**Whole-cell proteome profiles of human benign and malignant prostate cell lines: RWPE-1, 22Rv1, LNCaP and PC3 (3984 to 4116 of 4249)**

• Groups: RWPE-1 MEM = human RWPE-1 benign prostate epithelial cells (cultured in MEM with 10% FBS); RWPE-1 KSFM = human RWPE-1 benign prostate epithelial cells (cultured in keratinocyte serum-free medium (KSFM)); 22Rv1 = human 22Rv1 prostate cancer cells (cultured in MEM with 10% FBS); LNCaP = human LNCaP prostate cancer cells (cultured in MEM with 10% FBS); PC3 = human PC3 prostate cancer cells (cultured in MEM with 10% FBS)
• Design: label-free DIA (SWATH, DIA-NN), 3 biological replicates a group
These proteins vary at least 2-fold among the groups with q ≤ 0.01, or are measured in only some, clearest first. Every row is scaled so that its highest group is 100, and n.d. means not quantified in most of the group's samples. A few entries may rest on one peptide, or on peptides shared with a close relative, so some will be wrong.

• Phospholipid-transporting ATPase ABCA3 (ABCA3) [Q99758]; RWPE-1 MEM = 50, RWPE-1 KSFM = 50, 22Rv1 = 100, LNCaP = 44, PC3 = 61
• Dystrobrevin beta (DTNB) [O60941]; RWPE-1 MEM = 81, RWPE-1 KSFM = 88, 22Rv1 = 46, LNCaP = 100, PC3 = 91
• Ubiquitin carboxyl-terminal hydrolase 40 (USP40) [Q9NVE5]; RWPE-1 MEM = 32, RWPE-1 KSFM = 48, 22Rv1 = 48, LNCaP = 68, PC3 = 100
• Multiple inositol polyphosphate phosphatase 1 (MINPP1) [Q9UNW1]; RWPE-1 MEM = 67, RWPE-1 KSFM = 49, 22Rv1 = 64, LNCaP = 100, PC3 = 66
• Zinc finger protein castor homolog 1 (CASZ1) [Q86V15]; RWPE-1 MEM = 100, RWPE-1 KSFM = 90, 22Rv1 = n.d., LNCaP = 56, PC3 = 36
• Tudor domain-containing protein 3 (TDRD3) [Q9H7E2]; RWPE-1 MEM = 59, RWPE-1 KSFM = 65, 22Rv1 = 93, LNCaP = 100, PC3 = 48
• Cyclin-dependent kinase inhibitor 1B (CDKN1B) [P46527]; RWPE-1 MEM = 100, RWPE-1 KSFM = 46, 22Rv1 = 49, LNCaP = 59, PC3 = n.d.
• Phospholipid-transporting ATPase IC (ATP8B1) [O43520]; RWPE-1 MEM = 73, RWPE-1 KSFM = 38, 22Rv1 = 53, LNCaP = 100, PC3 = 86
• Dedicator of cytokinesis protein 9 (DOCK9) [Q9BZ29]; RWPE-1 MEM = 72, RWPE-1 KSFM = 80, 22Rv1 = 92, LNCaP = 49, PC3 = 100
• Interleukin-1 receptor antagonist protein (IL1RN) [P18510]; RWPE-1 MEM = 100, RWPE-1 KSFM = 57, 22Rv1 = n.d., LNCaP = n.d., PC3 = n.d.
• Inactive tyrosine-protein kinase transmembrane receptor ROR1 (ROR1) [Q01973]; RWPE-1 MEM = 78, RWPE-1 KSFM = 62, 22Rv1 = n.d., LNCaP = 44, PC3 = 100
• Aftiphilin (AFTPH) [Q6ULP2]; RWPE-1 MEM = 90, RWPE-1 KSFM = 77, 22Rv1 = 90, LNCaP = 48, PC3 = 100
• Histone deacetylase 7 (HDAC7) [Q8WUI4]; RWPE-1 MEM = 100, RWPE-1 KSFM = 80, 22Rv1 = 71, LNCaP = 47, PC3 = 86
• FAD-dependent oxidoreductase domain-containing protein 2 (FOXRED2) [Q8IWF2]; RWPE-1 MEM = n.d., RWPE-1 KSFM = n.d., 22Rv1 = 73, LNCaP = 100, PC3 = 49
• Protein arginine N-methyltransferase 9 (PRMT9) [Q6P2P2]; RWPE-1 MEM = 48, RWPE-1 KSFM = 53, 22Rv1 = 100, LNCaP = 81, PC3 = 88
• Inner centromere protein (INCENP) [Q9NQS7]; RWPE-1 MEM = 48, RWPE-1 KSFM = 81, 22Rv1 = 41, LNCaP = n.d., PC3 = 100
• Ectopic P granules protein 5 homolog (EPG5) [Q9HCE0]; RWPE-1 MEM = 62, RWPE-1 KSFM = 44, 22Rv1 = 75, LNCaP = 86, PC3 = 100
• Mitochondrial import inner membrane translocase subunit Tim17-A (TIMM17A) [Q99595]; RWPE-1 MEM = 68, RWPE-1 KSFM = 46, 22Rv1 = 96, LNCaP = 100, PC3 = 48
• Biotinidase (BTD) [P43251]; RWPE-1 MEM = 38, RWPE-1 KSFM = n.d., 22Rv1 = 87, LNCaP = 100, PC3 = 78
• Fibulin-1 (FBLN1) [P23142]; RWPE-1 MEM = 100, RWPE-1 KSFM = 91, 22Rv1 = 43, LNCaP = n.d., PC3 = 48
• AN1-type zinc finger protein 6 (ZFAND6) [Q6FIF0]; RWPE-1 MEM = 100, RWPE-1 KSFM = 42, 22Rv1 = 81, LNCaP = 95, PC3 = 59
• Serine/threonine-protein kinase Chk1 (CHEK1) [O14757]; RWPE-1 MEM = 60, RWPE-1 KSFM = 63, 22Rv1 = 71, LNCaP = 43, PC3 = 100
• UDP-N-acetylglucosamine transferase subunit ALG14 (ALG14) [Q96F25]; RWPE-1 MEM = 70, RWPE-1 KSFM = 58, 22Rv1 = n.d., LNCaP = 100, PC3 = 48
• rRNA N(6)-adenosine-methyltransferase ZCCHC4 (ZCCHC4) [Q9H5U6]; RWPE-1 MEM = 77, RWPE-1 KSFM = 100, 22Rv1 = 82, LNCaP = 45, PC3 = 61
• Condensin-2 complex subunit H2 (NCAPH2) [Q6IBW4]; RWPE-1 MEM = 68, RWPE-1 KSFM = 41, 22Rv1 = 100, LNCaP = 77, PC3 = 57
• Nuclear RNA export factor 2 (NXF2) [Q9GZY0]; RWPE-1 MEM = n.d., RWPE-1 KSFM = n.d., 22Rv1 = 100, LNCaP = 48, PC3 = n.d.
• Polyadenylate-binding protein 2 (PABPN1) [Q86U42]; RWPE-1 MEM = 96, RWPE-1 KSFM = 100, 22Rv1 = 73, LNCaP = 88, PC3 = 49
• Centrosomal protein of 85 kDa-like (CEP85L) [Q5SZL2]; RWPE-1 MEM = 66, RWPE-1 KSFM = 70, 22Rv1 = 98, LNCaP = 100, PC3 = 42
• Nestin (NES) [P48681]; RWPE-1 MEM = n.d., RWPE-1 KSFM = 37, 22Rv1 = 34, LNCaP = n.d., PC3 = 100
• Neuron navigator 1 (NAV1) [Q8NEY1]; RWPE-1 MEM = n.d., RWPE-1 KSFM = n.d., 22Rv1 = 63, LNCaP = 100, PC3 = 48
• C1GALT1-specific chaperone 1 (C1GALT1C1) [Q96EU7]; RWPE-1 MEM = 88, RWPE-1 KSFM = 54, 22Rv1 = 37, LNCaP = 100, PC3 = 91
• CCR4-NOT transcription complex subunit 4 (CNOT4) [O95628]; RWPE-1 MEM = 58, RWPE-1 KSFM = 41, 22Rv1 = 100, LNCaP = 73, PC3 = 92
• Coiled-coil domain-containing protein 137 (CCDC137) [Q6PK04]; RWPE-1 MEM = 100, RWPE-1 KSFM = 80, 22Rv1 = 47, LNCaP = 63, PC3 = 59
• Elongator complex protein 6 (ELP6) [Q0PNE2]; RWPE-1 MEM = 46, RWPE-1 KSFM = 42, 22Rv1 = 100, LNCaP = 50, PC3 = 80
• Anthrax toxin receptor 1 (ANTXR1) [Q9H6X2]; RWPE-1 MEM = 68, RWPE-1 KSFM = 42, 22Rv1 = 54, LNCaP = n.d., PC3 = 100
• DnaJ homolog subfamily C member 30, mitochondrial (DNAJC30) [Q96LL9]; RWPE-1 MEM = 43, RWPE-1 KSFM = 42, 22Rv1 = 99, LNCaP = 100, PC3 = n.d.
• Protein prune homolog 2 (PRUNE2) [Q8WUY3]; RWPE-1 MEM = 100, RWPE-1 KSFM = n.d., 22Rv1 = 23, LNCaP = 75, PC3 = 87
• Hepatocyte growth factor receptor (MET) [P08581]; RWPE-1 MEM = 100, RWPE-1 KSFM = 59, 22Rv1 = n.d., LNCaP = n.d., PC3 = 66
• CDK2-associated and cullin domain-containing protein 1 (CACUL1) [Q86Y37]; RWPE-1 MEM = 100, RWPE-1 KSFM = 90, 22Rv1 = 66, LNCaP = n.d., PC3 = 50
• Dynamin-binding protein (DNMBP) [Q6XZF7]; RWPE-1 MEM = 100, RWPE-1 KSFM = 93, 22Rv1 = 40, LNCaP = n.d., PC3 = 76
• Lymphocyte antigen 6K (LY6K) [Q17RY6]; RWPE-1 MEM = 100, RWPE-1 KSFM = 44, 22Rv1 = n.d., LNCaP = n.d., PC3 = n.d.
• Lysine-specific demethylase 4A (KDM4A) [O75164]; RWPE-1 MEM = 68, RWPE-1 KSFM = 66, 22Rv1 = 100, LNCaP = 74, PC3 = 43
• Spermatogenesis-associated protein 33 (SPATA33) [Q96N06]; RWPE-1 MEM = 91, RWPE-1 KSFM = 99, 22Rv1 = 100, LNCaP = 71, PC3 = 36
• Ephrin type-A receptor 3 (EPHA3) [P29320]; RWPE-1 MEM = 100, RWPE-1 KSFM = n.d., 22Rv1 = 78, LNCaP = 40, PC3 = 66
• BLOC-1-related complex subunit 7 (BORCS7) [Q96B45]; RWPE-1 MEM = 81, RWPE-1 KSFM = 76, 22Rv1 = 75, LNCaP = 100, PC3 = 40
• ICOS ligand (ICOSLG) [O75144]; RWPE-1 MEM = 59, RWPE-1 KSFM = n.d., 22Rv1 = n.d., LNCaP = 49, PC3 = 100
• rRNA methyltransferase 1, mitochondrial (MRM1) [Q6IN84]; RWPE-1 MEM = 57, RWPE-1 KSFM = 100, 22Rv1 = 77, LNCaP = 85, PC3 = 50
• Homocysteine-responsive endoplasmic reticulum-resident ubiquitin-like domain member 2 protein (HERPUD2) [Q9BSE4]; RWPE-1 MEM = 48, RWPE-1 KSFM = 79, 22Rv1 = 52, LNCaP = 100, PC3 = 94
• PRELI domain-containing protein 1, mitochondrial (PRELID1) [Q9Y255]; RWPE-1 MEM = 44, RWPE-1 KSFM = n.d., 22Rv1 = n.d., LNCaP = 100, PC3 = 60
• Sarcosine dehydrogenase, mitochondrial (SARDH) [Q9UL12]; RWPE-1 MEM = n.d., RWPE-1 KSFM = n.d., 22Rv1 = 43, LNCaP = n.d., PC3 = 100
• LIM domain-containing protein 1 (LIMD1) [Q9UGP4]; RWPE-1 MEM = 40, RWPE-1 KSFM = n.d., 22Rv1 = 68, LNCaP = 55, PC3 = 100
• Selenoprotein M (SELENOM) [Q8WWX9]; RWPE-1 MEM = n.d., RWPE-1 KSFM = n.d., 22Rv1 = 41, LNCaP = 100, PC3 = 66
• EGF domain-specific O-linked N-acetylglucosamine transferase (EOGT) [Q5NDL2]; RWPE-1 MEM = 100, RWPE-1 KSFM = 90, 22Rv1 = 49, LNCaP = 89, PC3 = 78
• DNA repair endonuclease XPF (ERCC4) [Q92889]; RWPE-1 MEM = 64, RWPE-1 KSFM = 61, 22Rv1 = 76, LNCaP = 100, PC3 = 49
• ATP synthase F(0) complex subunit g, mitochondrial (ATP5MG) [O75964]; RWPE-1 MEM = 67, RWPE-1 KSFM = 69, 22Rv1 = 89, LNCaP = 100, PC3 = 49
• Protein MIX23 (MIX23) [Q4VC31]; RWPE-1 MEM = 86, RWPE-1 KSFM = 100, 22Rv1 = 67, LNCaP = 80, PC3 = 47
• Ankyrin repeat domain-containing protein 49 (ANKRD49) [Q8WVL7]; RWPE-1 MEM = 100, RWPE-1 KSFM = 83, 22Rv1 = 54, LNCaP = 38, PC3 = 75
• Ubiquinone biosynthesis protein COQ4 homolog, mitochondrial (COQ4) [Q9Y3A0]; RWPE-1 MEM = 57, RWPE-1 KSFM = 73, 22Rv1 = 100, LNCaP = 39, PC3 = n.d.
• Spatacsin (SPG11) [Q96JI7]; RWPE-1 MEM = 60, RWPE-1 KSFM = 73, 22Rv1 = 76, LNCaP = 48, PC3 = 100
• Protein unc-119 homolog A (UNC119) [Q13432]; RWPE-1 MEM = n.d., RWPE-1 KSFM = n.d., 22Rv1 = 80, LNCaP = 46, PC3 = 100
• Homeobox protein Nkx-3.1 (NKX3-1) [Q99801]; RWPE-1 MEM = n.d., RWPE-1 KSFM = n.d., 22Rv1 = 47, LNCaP = 100, PC3 = n.d.
• Tripartite motif-containing protein 2 (TRIM2) [Q9C040]; RWPE-1 MEM = n.d., RWPE-1 KSFM = n.d., 22Rv1 = 37, LNCaP = n.d., PC3 = 100
• Caspase-6 (CASP6) [P55212]; RWPE-1 MEM = 63, RWPE-1 KSFM = 55, 22Rv1 = 100, LNCaP = 48, PC3 = 53
• Host cell factor 2 (HCFC2) [Q9Y5Z7]; RWPE-1 MEM = 55, RWPE-1 KSFM = 63, 22Rv1 = 45, LNCaP = 68, PC3 = 100
• F-actin-uncapping protein LRRC16A (CARMIL1) [Q5VZK9]; RWPE-1 MEM = 66, RWPE-1 KSFM = 79, 22Rv1 = 62, LNCaP = 47, PC3 = 100
• Rab GTPase-binding effector protein 2 (RABEP2) [Q9H5N1]; RWPE-1 MEM = 100, RWPE-1 KSFM = 79, 22Rv1 = 50, LNCaP = 46, PC3 = 75
• Tetratricopeptide repeat protein 5 (TTC5) [Q8N0Z6]; RWPE-1 MEM = 57, RWPE-1 KSFM = 61, 22Rv1 = 98, LNCaP = 100, PC3 = 50
• Rabenosyn-5 (RBSN) [Q9H1K0]; RWPE-1 MEM = 46, RWPE-1 KSFM = 52, 22Rv1 = 66, LNCaP = 70, PC3 = 100
• Xylosyltransferase 2 (XYLT2) [Q9H1B5]; RWPE-1 MEM = 47, RWPE-1 KSFM = 38, 22Rv1 = n.d., LNCaP = 68, PC3 = 100
• E3 SUMO-protein ligase PIAS1 (PIAS1) [O75925]; RWPE-1 MEM = 100, RWPE-1 KSFM = 98, 22Rv1 = n.d., LNCaP = 44, PC3 = n.d.
• Putative ATP-dependent DNA helicase DDX11-like protein 8 (DDX11L8) [A8MPP1]; RWPE-1 MEM = 58, RWPE-1 KSFM = 52, 22Rv1 = 100, LNCaP = 48, PC3 = n.d.
• Probable ribosome biogenesis protein RLP24 (RSL24D1) [Q9UHA3]; RWPE-1 MEM = 79, RWPE-1 KSFM = 100, 22Rv1 = 55, LNCaP = 93, PC3 = 47
• PHD finger protein 10 (PHF10) [Q8WUB8]; RWPE-1 MEM = 63, RWPE-1 KSFM = 45, 22Rv1 = 100, LNCaP = 78, PC3 = 67
• UV radiation resistance-associated gene protein (UVRAG) [Q9P2Y5]; RWPE-1 MEM = 85, RWPE-1 KSFM = 95, 22Rv1 = 40, LNCaP = 60, PC3 = 100
• Fatty acid desaturase 3 (FADS3) [Q9Y5Q0]; RWPE-1 MEM = 93, RWPE-1 KSFM = 79, 22Rv1 = 41, LNCaP = 44, PC3 = 100
• Phosphatidate phosphatase LPIN2 (LPIN2) [Q92539]; RWPE-1 MEM = n.d., RWPE-1 KSFM = n.d., 22Rv1 = 38, LNCaP = 41, PC3 = 100
• Adhesion G protein-coupled receptor L2 (ADGRL2) [O95490]; RWPE-1 MEM = 38, RWPE-1 KSFM = n.d., 22Rv1 = 100, LNCaP = n.d., PC3 = n.d.
• E3 ubiquitin-protein ligase SMURF2 (SMURF2) [Q9HAU4]; RWPE-1 MEM = n.d., RWPE-1 KSFM = n.d., 22Rv1 = 47, LNCaP = 43, PC3 = 100
• Rab9 effector protein with kelch motifs (RABEPK) [Q7Z6M1]; RWPE-1 MEM = 57, RWPE-1 KSFM = 75, 22Rv1 = 57, LNCaP = 100, PC3 = 46
• High mobility group protein HMG-I/HMG-Y (HMGA1) [P17096]; RWPE-1 MEM = 48, RWPE-1 KSFM = 51, 22Rv1 = n.d., LNCaP = n.d., PC3 = 100
• ATP synthase F(0) complex subunit 8 (MT-ATP8) [P03928]; RWPE-1 MEM = 57, RWPE-1 KSFM = 62, 22Rv1 = 85, LNCaP = 100, PC3 = 38
• Transcriptional adapter 2-beta (TADA2B) [Q86TJ2]; RWPE-1 MEM = 46, RWPE-1 KSFM = n.d., 22Rv1 = 100, LNCaP = 57, PC3 = 57
• Unconventional myosin-IXa (MYO9A) [B2RTY4]; RWPE-1 MEM = n.d., RWPE-1 KSFM = 37, 22Rv1 = 100, LNCaP = n.d., PC3 = 96
• NEDD4-binding protein 1 (N4BP1) [O75113]; RWPE-1 MEM = 89, RWPE-1 KSFM = 100, 22Rv1 = 58, LNCaP = 49, PC3 = 72
• Peroxisomal bifunctional enzyme (EHHADH) [Q08426]; RWPE-1 MEM = 87, RWPE-1 KSFM = 100, 22Rv1 = n.d., LNCaP = n.d., PC3 = 55
• Pleckstrin homology domain-containing family H member 3 (PLEKHH3) [Q7Z736]; RWPE-1 MEM = 44, RWPE-1 KSFM = 41, 22Rv1 = 100, LNCaP = 36, PC3 = 51
• Sulfotransferase 1C2 (SULT1C2) [O00338]; RWPE-1 MEM = n.d., RWPE-1 KSFM = 100, 22Rv1 = 78, LNCaP = n.d., PC3 = 43
• Tripartite motif-containing protein 59 (TRIM59) [Q8IWR1]; RWPE-1 MEM = 44, RWPE-1 KSFM = 59, 22Rv1 = 100, LNCaP = n.d., PC3 = 84
• Zinc finger protein 592 (ZNF592) [Q92610]; RWPE-1 MEM = 60, RWPE-1 KSFM = 82, 22Rv1 = 100, LNCaP = 48, PC3 = 39
• Gamma-tubulin complex component 5 (TUBGCP5) [Q96RT8]; RWPE-1 MEM = 44, RWPE-1 KSFM = 59, 22Rv1 = 74, LNCaP = 54, PC3 = 100
• Transcription initiation factor TFIID subunit 3 (TAF3) [Q5VWG9]; RWPE-1 MEM = 87, RWPE-1 KSFM = 100, 22Rv1 = 81, LNCaP = 49, PC3 = n.d.
• Alpha-tubulin N-acetyltransferase 1 (ATAT1) [Q5SQI0]; RWPE-1 MEM = n.d., RWPE-1 KSFM = n.d., 22Rv1 = 100, LNCaP = n.d., PC3 = 48
• CUE domain-containing protein 2 (CUEDC2) [Q9H467]; RWPE-1 MEM = 51, RWPE-1 KSFM = 67, 22Rv1 = 100, LNCaP = 80, PC3 = 41
• Trafficking protein particle complex subunit 2 (TRAPPC2/TRAPPC2B) [P0DI81]; RWPE-1 MEM = 43, RWPE-1 KSFM = 56, 22Rv1 = 92, LNCaP = 100, PC3 = 87
• Segment polarity protein dishevelled homolog DVL-3 (DVL3) [Q92997]; RWPE-1 MEM = 71, RWPE-1 KSFM = 71, 22Rv1 = 48, LNCaP = 66, PC3 = 100
• Pleckstrin homology domain-containing family M member 2 (PLEKHM2) [Q8IWE5]; RWPE-1 MEM = 73, RWPE-1 KSFM = 75, 22Rv1 = 58, LNCaP = 47, PC3 = 100
• Katanin p60 ATPase-containing subunit A-like 1 (KATNAL1) [Q9BW62]; RWPE-1 MEM = 49, RWPE-1 KSFM = 59, 22Rv1 = 65, LNCaP = 54, PC3 = 100
• Cerebellar degeneration-related protein 2-like (CDR2L) [Q86X02]; RWPE-1 MEM = 76, RWPE-1 KSFM = 38, 22Rv1 = n.d., LNCaP = n.d., PC3 = 100
• Protein tyrosine phosphatase type IVA 2 (PTP4A2) [Q12974]; RWPE-1 MEM = 37, RWPE-1 KSFM = n.d., 22Rv1 = 59, LNCaP = n.d., PC3 = 100
• Syndecan-4 (SDC4) [P31431]; RWPE-1 MEM = 100, RWPE-1 KSFM = 67, 22Rv1 = n.d., LNCaP = n.d., PC3 = n.d.
• Tetraspanin-6 (TSPAN6) [O43657]; RWPE-1 MEM = n.d., RWPE-1 KSFM = n.d., 22Rv1 = n.d., LNCaP = 39, PC3 = 100
• G-protein coupled receptor-associated protein LMBRD2 (LMBRD2) [Q68DH5]; RWPE-1 MEM = 45, RWPE-1 KSFM = 49, 22Rv1 = 100, LNCaP = 93, PC3 = 61
• tRNA pseudouridine(38/39) synthase (PUS3) [Q9BZE2]; RWPE-1 MEM = 49, RWPE-1 KSFM = 81, 22Rv1 = 56, LNCaP = 100, PC3 = 42
• Zinc finger protein 121 (ZNF121) [P58317]; RWPE-1 MEM = 53, RWPE-1 KSFM = 42, 22Rv1 = 100, LNCaP = 100, PC3 = 44
• Gamma-tubulin complex component 6 (TUBGCP6) [Q96RT7]; RWPE-1 MEM = 45, RWPE-1 KSFM = 83, 22Rv1 = 100, LNCaP = 63, PC3 = 67
• E3 ubiquitin-protein ligase PPP1R11 (PPP1R11) [O60927]; RWPE-1 MEM = 95, RWPE-1 KSFM = 79, 22Rv1 = 49, LNCaP = 71, PC3 = 100
• Gem-associated protein 8 (GEMIN8) [Q9NWZ8]; RWPE-1 MEM = 92, RWPE-1 KSFM = 87, 22Rv1 = 61, LNCaP = 100, PC3 = 47
• Elongator complex protein 4 (ELP4) [Q96EB1]; RWPE-1 MEM = n.d., RWPE-1 KSFM = n.d., 22Rv1 = 100, LNCaP = 40, PC3 = 64
• GRB10-interacting GYF protein 1 (GIGYF1) [O75420]; RWPE-1 MEM = 56, RWPE-1 KSFM = 41, 22Rv1 = 65, LNCaP = 50, PC3 = 100
• Cytochrome c oxidase subunit 3 (MT-CO3) [P00414]; RWPE-1 MEM = 89, RWPE-1 KSFM = 100, 22Rv1 = 47, LNCaP = 83, PC3 = 59
• RAB7A-interacting MON1-CCZ1 complex subunit 1 (RIMOC1) [A6NDU8]; RWPE-1 MEM = 87, RWPE-1 KSFM = 76, 22Rv1 = 47, LNCaP = 100, PC3 = 49
• Beta-1,4-galactosyltransferase 4 (B4GALT4) [O60513]; RWPE-1 MEM = 45, RWPE-1 KSFM = n.d., 22Rv1 = n.d., LNCaP = 56, PC3 = 100
• Plakophilin-2 (PKP2) [Q99959]; RWPE-1 MEM = 75, RWPE-1 KSFM = 100, 22Rv1 = 37, LNCaP = 59, PC3 = 49
• Sacsin (SACS) [Q9NZJ4]; RWPE-1 MEM = 48, RWPE-1 KSFM = 55, 22Rv1 = 100, LNCaP = 58, PC3 = 71
• Serum amyloid A-1 protein (SAA1) [P0DJI8]; RWPE-1 MEM = 100, RWPE-1 KSFM = 90, 22Rv1 = 43, LNCaP = n.d., PC3 = n.d.
• BTB/POZ domain-containing protein 2 (BTBD2) [Q9BX70]; RWPE-1 MEM = 52, RWPE-1 KSFM = 52, 22Rv1 = 68, LNCaP = 42, PC3 = 100
• Zinc finger protein 593 (ZNF593) [O00488]; RWPE-1 MEM = 100, RWPE-1 KSFM = 79, 22Rv1 = 46, LNCaP = 65, PC3 = 71
• Krev interaction trapped protein 1 (KRIT1) [O00522]; RWPE-1 MEM = 68, RWPE-1 KSFM = 75, 22Rv1 = 45, LNCaP = 74, PC3 = 100
• Centrosomal protein of 41 kDa (CEP41) [Q9BYV8]; RWPE-1 MEM = n.d., RWPE-1 KSFM = n.d., 22Rv1 = 49, LNCaP = 47, PC3 = 100
• Nuclear receptor coactivator 7 (NCOA7) [Q8NI08]; RWPE-1 MEM = 100, RWPE-1 KSFM = 99, 22Rv1 = 57, LNCaP = 41, PC3 = 77
• Echinoderm microtubule-associated protein-like 1 (EML1) [O00423]; RWPE-1 MEM = n.d., RWPE-1 KSFM = n.d., 22Rv1 = 50, LNCaP = 80, PC3 = 100
• Rap guanine nucleotide exchange factor 1 (RAPGEF1) [Q13905]; RWPE-1 MEM = 100, RWPE-1 KSFM = 72, 22Rv1 = 94, LNCaP = 41, PC3 = 52
• All trans-polyprenyl-diphosphate synthase PDSS1 (PDSS1) [Q5T2R2]; RWPE-1 MEM = 51, RWPE-1 KSFM = 65, 22Rv1 = 64, LNCaP = 100, PC3 = 45
• Lysosomal cobalamin transport escort protein LMBD1 (LMBRD1) [Q9NUN5]; RWPE-1 MEM = 100, RWPE-1 KSFM = 67, 22Rv1 = 44, LNCaP = n.d., PC3 = n.d.
• E3 ISG15--protein ligase HERC5 (HERC5) [Q9UII4]; RWPE-1 MEM = 100, RWPE-1 KSFM = 80, 22Rv1 = 70, LNCaP = 48, PC3 = 60
• Kinesin-like protein KIF16B (KIF16B) [Q96L93]; RWPE-1 MEM = 56, RWPE-1 KSFM = 71, 22Rv1 = 100, LNCaP = 47, PC3 = 68
• Neurabin-1 (PPP1R9A) [Q9ULJ8]; RWPE-1 MEM = n.d., RWPE-1 KSFM = n.d., 22Rv1 = 100, LNCaP = n.d., PC3 = 48
• Protein C-ets-1 (ETS1) [P14921]; RWPE-1 MEM = 60, RWPE-1 KSFM = 45, 22Rv1 = n.d., LNCaP = n.d., PC3 = 100
• Inactive rhomboid protein 2 (RHBDF2) [Q6PJF5]; RWPE-1 MEM = 39, RWPE-1 KSFM = n.d., 22Rv1 = n.d., LNCaP = n.d., PC3 = 100
• E3 SUMO-protein ligase NSE2 (NSMCE2) [Q96MF7]; RWPE-1 MEM = 100, RWPE-1 KSFM = 71, 22Rv1 = 74, LNCaP = 49, PC3 = 56
• Breakpoint cluster region protein (BCR) [P11274]; RWPE-1 MEM = 56, RWPE-1 KSFM = 47, 22Rv1 = 79, LNCaP = 63, PC3 = 100
• Solute carrier family 41 member 3 (SLC41A3) [Q96GZ6]; RWPE-1 MEM = 96, RWPE-1 KSFM = 100, 22Rv1 = 46, LNCaP = 95, PC3 = 73
• Palmitoyltransferase ZDHHC17 (ZDHHC17) [Q8IUH5]; RWPE-1 MEM = 45, RWPE-1 KSFM = 52, 22Rv1 = 84, LNCaP = 88, PC3 = 100